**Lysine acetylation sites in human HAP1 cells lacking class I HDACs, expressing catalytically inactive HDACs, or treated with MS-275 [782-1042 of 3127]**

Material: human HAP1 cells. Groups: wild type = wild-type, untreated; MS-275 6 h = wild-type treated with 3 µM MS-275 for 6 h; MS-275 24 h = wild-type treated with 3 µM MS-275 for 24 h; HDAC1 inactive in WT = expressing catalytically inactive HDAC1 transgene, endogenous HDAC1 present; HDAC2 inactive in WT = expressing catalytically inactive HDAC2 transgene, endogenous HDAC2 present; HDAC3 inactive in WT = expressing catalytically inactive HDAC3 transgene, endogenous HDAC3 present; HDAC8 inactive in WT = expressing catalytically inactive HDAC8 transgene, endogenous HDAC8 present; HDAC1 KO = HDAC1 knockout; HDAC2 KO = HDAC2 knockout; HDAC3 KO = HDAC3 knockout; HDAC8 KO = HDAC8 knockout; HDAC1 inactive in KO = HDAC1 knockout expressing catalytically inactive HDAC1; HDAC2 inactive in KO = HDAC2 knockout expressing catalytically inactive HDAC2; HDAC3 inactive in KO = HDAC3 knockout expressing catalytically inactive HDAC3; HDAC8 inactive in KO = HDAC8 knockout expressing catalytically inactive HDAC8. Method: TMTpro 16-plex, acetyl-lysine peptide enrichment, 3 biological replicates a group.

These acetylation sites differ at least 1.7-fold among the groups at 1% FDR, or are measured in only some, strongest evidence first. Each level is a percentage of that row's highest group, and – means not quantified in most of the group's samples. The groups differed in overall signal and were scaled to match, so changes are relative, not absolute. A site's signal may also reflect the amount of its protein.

gene,site,accession,wild type,MS-275 6 h,MS-275 24 h,HDAC1 inactive in WT,HDAC2 inactive in WT,HDAC3 inactive in WT,HDAC8 inactive in WT,HDAC1 KO,HDAC2 KO,HDAC3 KO,HDAC8 KO,HDAC1 inactive in KO,HDAC2 inactive in KO,HDAC3 inactive in KO,HDAC8 inactive in KO
AFF2,K960,P51816,63,57,70,100,87,42,67,63,51,36,78,89,71,40,66
TOP2A,K1433,P11388,53,76,95,88,69,76,43,44,33,55,36,63,100,69,57
NDUFA4,K73,O00483,56,61,47,49,82,60,84,82,100,57,82,93,78,57,74
BCAP31,K204,P51572,58,61,58,61,61,62,65,99,100,69,87,86,74,70,87
HMGB3,K126,O15347,64,62,57,66,65,58,65,88,100,58,100,94,69,55,80
DHCR24,K496,Q15392,61,63,61,54,59,72,81,66,63,100,69,56,58,98,68
RELA,K195,Q04206,85,83,82,96,100,75,93,75,92,54,80,94,91,59,70
KBTBD6,K460,Q86V97,83,75,100,99,100,69,77,83,80,45,85,89,95,61,89
MBNL1,K67,Q9NR56,85,88,85,91,93,82,79,85,100,55,79,92,89,67,77
BRD4,K317,O60885,53,71,100,77,57,69,43,37,33,70,40,64,87,80,49
NFKB2,K252,Q00653,71,80,100,52,46,88,75,64,50,81,73,45,57,84,59
BRD4,K1177,O60885,42,38,33,47,47,52,42,36,35,81,40,45,62,100,49
PGK1,K11,P00558,94,93,91,81,76,60,84,77,100,61,68,72,44,50,65
SAP30,K91,O75446,48,46,100,63,46,66,50,35,32,47,40,55,47,53,46
GPATCH8,K1150,Q9UKJ3,42,74,100,60,57,54,36,36,42,48,34,56,74,51,42
TNRC18,K222,O15417,44,78,100,66,59,63,38,37,34,46,39,51,65,57,40
UTP20,K320,O75691,50,55,51,38,46,85,52,72,55,86,65,53,45,100,60
MDC1,K1025,Q14676,45,42,34,48,40,68,34,44,36,85,44,53,66,100,58
STAT3,K685,P40763,90,84,99,86,89,69,100,72,82,51,76,82,78,52,63
HSPA1A,K497,P0DMV8,76,67,61,69,59,100,47,46,37,44,41,38,73,60,55
RREB1,K1400,Q92766,47,58,69,55,61,66,46,45,39,84,44,62,68,100,51
SRRM2,K1186,Q9UQ35,61,55,42,54,53,86,53,67,62,100,62,55,74,99,79
MYBBP1A,K71,Q9BQG0,57,57,53,47,57,74,54,65,57,96,57,53,55,100,63
CKB,K307,P12277,87,85,95,89,83,56,100,77,86,57,76,84,77,45,73
CLINT1,K251,Q14677,49,48,47,59,48,55,44,51,48,48,44,100,55,46,63
CNOT2,K12,Q9NZN8,59,56,42,37,34,73,38,43,31,100,40,31,45,71,43
UQCRC2,K359,P22695,59,57,55,41,71,52,85,90,100,52,76,76,73,51,64
RB1,K279,P06400,72,70,73,99,100,66,89,79,99,51,81,97,100,48,69
SKI,K351,P12755,59,46,38,49,47,50,61,42,37,100,34,47,42,87,54
CHD7,K2941,Q9P2D1,53,47,51,56,48,81,43,39,38,95,42,52,68,100,49
KIAA0232,K787,Q92628,68,58,55,57,46,89,48,44,40,100,48,44,58,99,53
LAP3,K45,P28838,54,54,54,68,55,56,47,56,57,43,53,100,59,42,72
KDM5C,K205,P41229,39,67,100,73,57,58,37,39,42,50,43,50,57,47,43
IDH3A,K177,P50213,87,89,96,81,82,63,100,90,97,57,81,89,80,52,63
EZR,K60,P15311,80,85,97,54,57,86,65,88,60,69,100,51,46,57,64
MCCC2,K64,Q9HCC0,60,61,65,58,67,38,65,68,100,43,68,87,64,44,59
MBTD1,K574,Q05BQ5,44,58,59,69,62,44,40,38,44,32,33,61,100,48,44
UQCRC2,K375,P22695,52,61,51,41,60,42,92,89,100,47,64,86,60,41,71
RRP1,K347,P56182,64,61,64,55,62,78,56,69,55,100,66,61,62,99,69
FLNA,K2215,P21333,55,58,61,52,46,55,57,100,88,57,90,72,54,51,76
PLS3,K582,P13797,92,91,100,70,72,78,93,87,84,90,82,62,40,77,86
RANBP2,K1652,P49792,54,60,58,42,43,82,58,59,58,100,59,47,50,94,65
MRPS30,K270,Q9NP92,62,61,63,52,81,58,96,98,87,65,100,97,78,67,85
SF3B2,K400,Q13435,56,60,52,56,49,62,55,60,62,59,55,100,50,55,79
BCAP31,K158,P51572,50,47,54,54,59,56,58,96,95,58,77,100,62,52,80
MYH10,K685,P35580,61,57,55,59,63,63,63,60,62,95,80,63,68,100,67
HSPA1A,K77,P0DMV8,95,92,100,84,80,73,91,76,83,52,75,70,69,48,72
TEAD2,K118,Q15562,58,61,47,54,47,76,48,58,44,92,52,63,72,100,70
CETN3,K13,O15182,59,51,55,57,57,98,50,52,44,100,50,48,65,89,67
GPC3,K213,P51654,56,58,49,42,34,100,47,73,40,72,81,56,41,61,73
UQCRC1,K99,P31930,57,59,51,46,59,43,86,79,100,43,73,80,61,46,62
MTHFD2,K44,P13995,84,77,96,73,56,100,54,62,58,76,62,53,56,89,72
MYH10,K658,P35580,52,51,47,59,53,54,58,64,67,100,75,59,63,90,60
ENDOG,K214,Q14249,81,84,63,67,68,64,100,97,91,48,84,96,56,52,97
MME,K135,P08473,64,68,76,64,58,68,56,97,100,51,48,67,54,54,77
NIPSNAP2,K82,O75323,69,71,66,91,84,66,87,63,79,52,63,100,88,57,67
GGH,K49,Q92820,74,79,79,77,71,60,75,77,100,46,74,97,89,47,57
ARID1A,K1953,O14497,57,47,36,62,58,85,54,50,44,97,61,54,68,100,70
PNISR,K439,Q8TF01,55,48,42,53,51,78,53,56,47,91,55,50,61,100,62
PRPS2,K280,P11908,79,81,100,93,80,57,69,70,82,48,56,78,64,53,57
EEFSEC,K175,P57772,71,78,92,92,89,65,87,86,100,49,87,88,85,49,83
QSER1,K978,Q2KHR3,52,77,75,55,44,70,39,46,41,99,36,50,74,100,52
PDCD11,K1467,Q14690,59,60,58,45,49,68,52,61,57,87,62,58,52,100,61
G6PD,K171,P11413,64,61,66,55,58,50,64,92,100,58,96,77,59,59,78
SETD2,K846,Q9BYW2,57,56,50,61,63,83,65,70,65,100,70,72,68,93,73
IMPDH2,K450,P12268,92,87,100,77,73,62,77,81,87,49,79,77,68,44,71
SMARCA2,K431,P51531,60,51,64,94,76,55,68,56,62,40,70,100,78,38,57
PLA2G4A,K624,P47712,76,73,89,100,100,66,76,55,64,51,65,80,82,58,71
FLNA,K504,P21333,54,54,60,53,50,55,63,95,83,64,100,90,62,57,83
PRPF8,K1294,Q6P2Q9,58,60,47,47,55,70,59,63,72,94,66,62,56,100,58
MB21D2,K299,Q8IYB1,26,31,26,25,28,45,32,33,28,100,36,28,26,80,35
LSM12,K86,Q3MHD2,64,62,62,61,52,90,46,55,43,100,54,52,64,100,70
HAUS6,K528,Q7Z4H7,63,55,64,45,46,75,45,50,36,100,55,38,54,80,64
HJURP,K681,Q8NCD3,41,61,100,69,54,66,44,38,34,68,41,51,76,88,51
ZYX,K295,Q15942,64,60,49,43,51,75,44,48,43,100,50,33,50,83,48
MED27,K145,Q6P2C8,48,59,88,68,72,51,39,47,58,51,42,59,100,63,51
LGALS3,K176,P17931,71,72,93,69,66,56,100,53,69,45,56,56,54,46,39
ACSL4,K498,O60488,50,48,70,58,61,53,57,52,48,91,54,65,52,100,61
CNN3,K156,Q15417,82,69,66,73,55,100,56,63,39,96,53,53,74,90,88
PAK2,K136,Q13177,81,88,77,74,72,61,76,83,100,44,75,75,66,46,70
FLNA,K299,P21333,56,57,60,50,53,54,57,100,93,60,100,82,59,55,77
PRDX2,K34,P32119,89,82,80,84,81,59,100,75,89,56,74,78,65,48,68
MYO5A,K379,Q9Y4I1,70,65,69,72,64,65,100,61,70,49,65,69,65,47,62
EIF2A,K535,Q9BY44,76,78,77,79,68,79,63,72,68,50,69,100,66,51,84
WDR75,K455,Q8IWA0,52,53,51,47,53,68,57,60,60,86,58,57,51,100,61
DTYMK,K169,P23919,89,95,80,100,86,64,87,85,99,58,87,87,72,51,73
RECQL5,K869,O94762,33,48,100,55,42,38,27,33,34,47,27,47,66,49,35
RBMS1,K229,P29558,67,63,77,56,60,78,59,73,47,100,86,68,78,90,86
PDIA3,K146,P30101,44,49,49,53,46,47,53,55,62,54,50,100,47,47,75
ZBTB24,K487,O43167,64,73,97,88,77,84,48,47,39,84,48,67,93,100,46
RANBP2,K1371,P49792,52,52,57,46,46,67,44,48,39,100,48,51,66,94,63
NVL,K70,O15381,63,49,36,51,50,77,50,46,39,84,51,56,75,100,63
STIP1,K222,P31948,61,66,69,68,56,74,59,64,64,58,55,100,60,52,81
MDC1,K487,Q14676,59,53,35,67,59,95,60,59,52,100,55,65,73,100,70
RANBP2,K1585,P49792,60,64,55,50,49,76,52,59,56,96,56,47,56,100,77
FXR1,K578,P51114,69,70,70,70,51,79,56,57,47,100,54,41,67,95,69
BAZ2A,K926,Q9UIF9,56,53,55,55,62,72,63,65,64,100,65,53,59,100,61
SORD,K339,Q00796,89,93,94,90,100,70,94,70,83,52,65,78,85,51,67
BLM,K29,P54132,52,58,100,75,68,78,51,44,39,69,42,61,98,75,53
ANKRD11,K1808,Q6UB99,46,56,50,42,46,85,40,42,40,39,40,43,46,100,47
IQGAP1,K672,P46940,52,61,100,59,55,44,48,47,55,47,47,49,43,45,42
CELF2,K141,O95319,52,52,57,69,64,51,58,67,84,90,91,71,69,100,68
SMARCC1,K588,Q92922,51,48,36,47,46,73,48,45,44,100,50,51,64,99,60
YARS2,K49,Q9Y2Z4,67,64,67,63,54,76,64,59,54,79,63,48,59,100,56
EP400,K733,Q96L91,84,70,22,65,67,61,78,77,73,51,76,78,100,45,82
NAMPT,K48,P43490,68,82,100,62,54,61,56,67,74,60,49,58,66,55,70
CDCA7,K9,Q9BWT1,45,48,100,76,65,74,42,44,35,45,46,70,97,59,53
MIF,K78,P14174,91,100,74,91,62,45,89,54,73,35,58,64,57,32,46
OTUD4,K343,Q01804,75,67,58,55,52,76,47,48,35,98,50,41,63,100,68
GNL3,K108,Q9BVP2,51,53,51,48,51,70,47,54,48,100,47,48,53,96,59
PAGR1,K203,Q9BTK6,49,80,100,75,64,67,44,41,38,62,40,65,82,68,50
CYRIB,K308,Q9NUQ9,75,83,100,87,84,53,75,71,90,55,60,73,75,50,61
TRIM24,K232,O15164,54,58,53,55,62,66,62,66,58,100,74,60,63,96,70
MPHOSPH10,K618,O00566,63,56,46,55,54,90,49,55,51,90,60,53,60,100,63
HCFC1,K1989,P51610,61,63,50,67,71,70,69,84,100,89,82,88,77,77,79
TXNDC12,K70,O95881,51,43,43,44,50,66,65,51,48,100,66,58,55,82,70
HMGB2,K59,P26583,64,61,50,80,67,56,60,62,77,49,62,100,63,47,62
IDE,K899,P14735,97,83,94,91,79,57,100,74,70,53,78,85,58,57,68
C15orf39,K17,Q6ZRI6,47,75,100,56,57,53,41,38,36,50,35,47,61,57,44
HCFC1,K1898,P51610,72,72,53,74,79,79,79,92,100,83,92,96,87,83,90
UQCRC1,K447,P31930,57,55,47,50,73,53,93,81,100,60,79,98,86,61,78
ATP1A3,K44,P13637,67,66,100,78,85,57,59,71,76,52,55,84,91,47,64
RBMX,K86,P38159,53,56,56,60,56,64,57,64,69,67,55,100,53,66,71
SKIL,K432,P12757,54,72,61,51,42,71,33,46,32,69,43,44,86,100,52
VDAC3,K61,Q9Y277,86,82,74,78,72,60,95,79,100,46,88,92,62,46,78
PFKP,K700,Q01813,87,92,97,100,98,71,77,75,76,58,79,77,84,56,67
AHDC1,K1418,Q5TGY3,46,51,46,53,55,58,41,41,41,100,47,59,86,97,50
BASP1,K226,P80723,65,70,69,62,56,80,68,65,49,64,45,100,66,54,75
RANBP1,K183,P43487,73,64,60,67,59,91,51,50,45,94,50,40,72,100,58
TPX2,K75,Q9ULW0,51,48,52,48,48,65,45,47,37,68,52,61,63,100,57
RAI1,K988,Q7Z5J4,47,72,100,75,66,68,41,39,35,64,44,58,76,70,46
CHD4,K1723,Q14839,44,52,100,52,50,37,37,40,41,33,38,48,51,29,37
H3-3A,K28,P84243,43,56,100,55,46,53,41,30,30,38,31,39,41,39,37
EIF2A,K115,Q9BY44,100,94,93,82,74,60,94,81,86,44,86,72,63,42,74
ZCCHC7,K72,Q8N3Z6,48,41,48,34,32,58,36,48,45,84,41,44,54,100,56
TPM1,K231,P09493,60,61,56,45,44,65,68,77,53,64,100,47,57,56,72
AHR,K641,P35869,61,52,78,71,74,81,49,45,52,50,35,78,100,64,53
CALD1,K149,Q05682,71,79,71,51,48,98,77,100,90,57,71,59,63,63,87
WIPF3,K480,A6NGB9,84,81,96,91,83,75,100,46,45,46,62,59,55,48,58
ZC3H13,K1650,Q5T200,52,50,56,48,52,69,52,64,66,100,65,62,66,93,61
SKA3,K10,Q8IX90,85,76,77,72,62,94,55,54,41,96,61,57,50,100,73
WDHD1,K1081,O75717,53,47,84,77,65,68,39,39,38,62,37,74,100,75,63
FLNA,K2575,P21333,57,50,58,55,55,63,58,91,72,65,100,86,61,62,84
ACAT1,K190,P24752,85,91,93,95,78,73,100,70,90,61,79,89,80,62,47
MYBL1,K621,P10243,37,34,84,53,74,44,37,34,34,36,57,68,100,47,46
UBAP2L,K484,Q14157,63,66,57,55,51,88,63,55,54,100,52,46,56,95,57
HNRNPAB,K91,Q99729,51,57,45,46,50,59,57,60,67,100,65,58,48,87,56
EPB41L3,K398,Q9Y2J2,72,74,61,75,82,60,73,79,82,56,75,84,100,52,58
NUP153,K718,P49790,49,39,35,45,44,69,48,42,39,70,42,42,58,100,50
U2AF2,K413,P26368,58,57,45,54,60,80,61,69,64,100,75,67,62,98,71
SMARCC1,K739,Q92922,62,54,39,51,51,71,60,50,49,94,62,53,69,100,61
SLFN11,K153,Q7Z7L1,76,72,97,100,100,68,90,73,69,52,75,94,87,62,59
ZNF740,K78,Q8NDX6,41,60,67,79,69,54,43,37,44,38,41,80,100,49,47
IDH2,K106,P48735,59,59,67,81,81,41,100,45,61,51,52,72,67,62,47
MYH10,K1021,P35580,60,62,53,60,54,58,62,63,59,100,85,57,61,95,66
N4BP2L2,K133,Q92802,53,65,85,72,75,59,48,47,44,55,37,66,100,65,50
MDN1,K5098,Q9NU22,53,80,88,61,58,62,49,51,52,66,50,65,100,81,61
PGK1,K191,P00558,100,98,100,84,76,61,87,76,89,61,71,71,49,54,67
HSPA4L,K736,O95757,90,91,100,98,99,79,90,80,82,52,90,94,84,56,82
FLNC,K2701,Q14315,57,60,55,63,64,68,68,56,54,100,61,55,52,92,66
PYGB,K811,P11216,82,82,80,58,51,58,100,66,59,60,71,54,49,57,49
CTSC,K108,P53634,65,59,69,62,59,41,51,51,80,57,57,100,86,58,62
FAM200C,K106,Q8IZ13,55,53,73,73,74,56,55,57,64,54,63,68,100,60,60
MDC1,K812,Q14676,47,56,65,54,43,74,39,51,38,88,39,59,78,100,65
EEF1A2,K386,Q05639,66,65,71,79,60,69,58,65,54,71,55,100,71,67,57
SMARCC1,K401,Q92922,40,39,36,41,37,71,52,45,46,100,40,49,58,96,64
BPNT1,K245,O95861,81,82,79,84,96,60,92,58,71,52,68,91,100,57,62
DPPA4,K107,Q7L190,55,51,45,67,71,58,52,64,71,85,61,87,100,96,71
H1-4,K136,P10412,33,31,100,45,44,44,25,26,23,28,29,39,41,29,34
IMPDH2,K293,P12268,92,93,98,83,83,64,83,99,100,56,88,90,86,52,89
CAPNS1,K244,P04632,85,87,78,80,76,56,100,82,84,52,75,68,65,47,66
PRDX2,K119,P32119,81,87,86,84,85,58,95,73,100,51,68,72,65,46,59
DDX21,K387,Q9NR30,56,64,59,47,49,69,55,77,62,100,70,50,45,85,58
RANBP2,K1977,P49792,66,60,53,52,49,82,49,51,44,97,48,45,58,100,66
HSPA4,K832,P34932,58,59,46,60,56,78,53,47,39,89,54,36,63,100,59
BCAR2,K653,Q05GC8,64,72,60,100,79,83,48,52,34,66,60,88,85,80,70
MDC1,K1016,Q14676,51,61,68,67,53,68,39,47,40,92,44,68,94,100,63
ZYX,K24,Q15942,57,51,48,49,43,52,37,41,31,100,40,33,54,87,46
FLNA,K2473,P21333,49,42,51,52,49,63,51,85,72,71,100,87,57,61,82
TOP2A,K1422,P11388,66,72,88,89,66,79,48,50,33,63,46,67,100,87,66
TCOF1,K261,Q13428,50,65,99,53,37,80,40,56,45,85,43,59,78,100,64
SMARCC1,K792,Q92922,51,43,38,49,48,73,57,39,39,93,47,52,57,100,56
SNRPB,K57,P14678,60,54,56,48,41,100,47,72,78,100,57,66,79,95,95
IRF2BPL,K458,Q9H1B7,60,48,59,65,70,82,59,54,46,85,60,61,68,100,67
BIRC5,K78,O15392,63,60,54,60,64,74,62,60,53,88,56,66,61,100,69
CLPB,K392,Q9H078,68,81,69,80,74,55,74,88,97,56,75,100,91,58,64
SUZ12,K732,Q15022,51,66,100,74,68,66,45,52,48,55,43,71,94,62,61
HERC1,K4174,Q15751,72,37,31,66,80,85,100,72,69,71,84,76,78,68,81
SORD,K134,Q00796,94,90,80,100,92,64,89,71,75,52,70,87,87,54,70
IFIT5,K126,Q13325,85,75,93,91,100,65,94,65,79,54,76,89,89,54,67
HIRIP3,K476,Q9BW71,77,78,84,97,93,68,74,80,88,50,79,100,95,56,78
PUM3,K385,Q15397,54,57,57,48,54,65,52,70,58,100,62,51,50,94,62
PGM2,K91,Q96G03,93,92,82,100,91,71,89,76,80,51,80,89,79,53,82
ACO2,K409,Q99798,86,90,76,87,81,63,100,79,96,50,93,95,67,52,83
AHNAK,K5858,Q09666,87,79,74,52,46,100,54,74,39,95,81,48,50,88,89
LPP,K176,Q93052,52,51,49,48,47,50,44,46,38,100,42,43,66,99,48
CCNB1,K190,P14635,49,61,100,58,51,50,42,45,41,50,41,43,53,57,47
MAP1A,K74,P78559,82,77,84,65,58,92,87,91,73,89,91,50,66,100,83
MDC1,K1740,Q14676,52,50,52,61,58,66,55,57,51,94,60,66,67,100,66
MRGBP,K200,Q9NV56,42,65,100,59,59,60,38,37,41,54,38,63,83,56,46
FBXL17,K211,Q9UF56,59,68,88,82,71,59,43,49,45,37,51,79,100,46,58
KIF5B,K761,P33176,81,78,79,65,62,61,78,75,100,47,71,67,57,36,65
ZMYM3,K533,Q14202,55,53,51,54,63,69,56,67,63,100,64,64,56,98,70
AIFM1,K337,O95831,74,77,73,76,77,57,90,80,100,52,74,84,59,52,71
CHRAC1,K102,Q9NRG0,47,52,59,62,63,65,40,42,35,43,38,69,100,55,49
NNT,K430,Q13423,61,65,59,59,59,60,100,67,77,47,66,60,68,53,62
TOX3,K239,O15405,61,61,93,80,80,53,65,37,50,46,39,100,96,47,44
ME2,K156,P23368,69,58,73,100,59,72,53,44,52,74,51,46,57,83,46
SALL2,K402,Q9Y467,44,42,43,46,47,55,47,59,53,100,71,49,43,91,57
CAPN1,K84,P07384,81,79,74,82,84,62,100,74,71,50,79,75,71,57,75
SURF6,K16,O75683,62,61,56,53,57,67,59,63,58,83,63,58,50,100,60
STK39,K520,Q9UEW8,74,70,75,100,96,75,96,58,85,54,50,97,80,58,57
STMN1,K9,P16949,86,86,71,100,87,62,78,69,90,48,70,74,75,45,65
C18orf21,K178,Q32NC0,63,70,57,54,51,71,55,59,53,87,61,49,45,100,61
PPIG,K48,Q13427,56,56,58,54,60,69,63,59,64,98,59,67,69,100,64
ACSL3,K220,O95573,57,59,92,59,67,82,57,82,72,100,86,60,63,87,73
SAMHD1,K455,Q9Y3Z3,85,83,100,81,88,65,80,73,76,54,71,75,89,55,63
DKC1,K291,O60832,47,44,42,46,57,63,50,61,60,100,58,56,53,94,60
GPC3,K451,P51654,70,75,70,50,41,90,57,92,49,81,100,67,48,64,90
ST13,K63,P50502,48,36,39,50,38,67,42,38,33,68,44,40,51,100,65
BRPF1,K896,P55201,40,61,100,68,68,52,40,39,43,42,38,73,98,51,47
NDUFA4,K63,O00483,66,65,61,61,85,60,86,84,100,60,96,92,81,58,83
ARHGDIA,K178,P52565,86,81,90,100,94,68,94,80,85,52,82,81,76,49,68
HEBP1,K64,Q9NRV9,69,70,100,76,78,63,64,64,69,48,71,62,68,51,65
FSCN1,K41,Q16658,77,76,92,83,71,74,61,67,53,100,80,71,72,88,81
NIPBL,K907,Q6KC79,49,71,53,57,52,94,38,40,42,85,46,57,72,100,55
CDC37,K78,Q16543,67,55,51,58,58,92,53,49,39,76,49,48,75,100,60
UGGT2,K5,Q9NYU1,41,39,51,46,45,49,37,68,35,39,35,100,54,57,48
CCAR2,K215,Q8N163,53,78,100,49,43,54,38,46,82,57,34,48,78,63,59
OTUD7B,K505,Q6GQQ9,60,82,100,79,67,52,46,39,41,43,40,58,72,47,51
AKAP8L,K439,Q9ULX6,64,56,47,55,64,69,63,66,62,99,70,57,70,100,76
GPRIN1,K660,Q7Z2K8,60,60,82,73,80,53,63,67,75,59,59,81,100,63,65
USP9X,K1445,Q93008,71,67,78,58,52,65,81,66,60,100,63,49,43,77,59
PDLIM5,K415,Q96HC4,78,82,100,66,71,89,71,66,46,83,59,53,66,88,73
GNE,K385,Q9Y223,88,78,86,100,89,76,94,87,90,57,82,90,82,56,62
SURF6,K73,O75683,61,54,45,45,48,78,54,71,55,82,64,56,51,100,67
MYBBP1A,K158,Q9BQG0,52,47,55,47,51,72,50,50,42,65,48,55,50,100,57
BRD4,K685,O60885,58,50,35,59,50,61,53,47,40,88,52,55,62,100,56
NDUFA4,K55,O00483,57,61,56,57,82,60,84,88,100,60,89,85,74,51,80
DPF2,K258,Q92785,53,50,39,57,45,76,52,49,49,86,46,56,71,100,59
RBM19,K763,Q9Y4C8,59,56,62,52,62,78,57,59,51,97,57,64,58,100,68
H2BC4,K21,P62807,45,44,100,63,46,63,44,36,30,45,41,58,57,50,47
ASMTL,K537,O95671,56,61,100,75,59,48,55,65,71,43,57,80,65,40,49
CTNNA1,K178,P35221,61,56,59,61,56,76,53,60,55,97,64,49,79,100,77
EIF2A,K121,Q9BY44,100,96,94,84,83,69,91,84,80,53,85,76,63,48,80
BIRC6,K1216,Q9NR09,69,57,64,60,64,92,57,56,46,91,60,54,74,100,71
UTP20,K1319,O75691,69,70,68,55,59,86,68,79,68,100,70,65,62,97,73
UBN2,K1148,Q6ZU65,42,68,100,65,62,52,42,35,51,56,33,64,88,56,44
SON,K288,P18583,61,56,37,52,50,85,52,59,50,94,61,50,70,100,64
PARP1,K654,P09874,63,64,58,63,52,57,56,52,60,52,52,100,58,53,62
CSTF3,K114,Q12996,50,47,63,60,61,73,47,42,48,96,46,61,68,100,59
NSDHL,K133,Q15738,62,63,56,59,60,61,65,100,92,57,91,88,68,59,82
FAF2,K343,Q96CS3,59,62,60,51,57,68,65,68,67,100,65,61,57,89,60
NUCKS1,K188,Q9H1E3,66,76,84,88,82,56,44,39,38,45,37,67,100,54,51
NAT10,K195,Q9H0A0,62,54,59,53,69,80,68,63,65,99,63,61,59,100,73
PPA1,K22,Q15181,91,100,96,89,82,76,85,81,89,60,73,73,70,52,68
UTP20,K1402,O75691,61,64,63,52,61,64,64,82,69,100,75,58,57,83,72
SMARCC1,K818,Q92922,52,43,37,51,50,67,58,38,39,96,48,53,57,100,58
NOP58,K457,Q9Y2X3,60,58,63,57,59,73,53,64,53,92,64,63,66,100,70
FLNA,K771,P21333,57,64,64,62,46,65,58,100,88,67,95,80,62,61,97
TRIM24,K905,O15164,62,63,65,55,54,58,53,72,68,100,86,71,66,95,72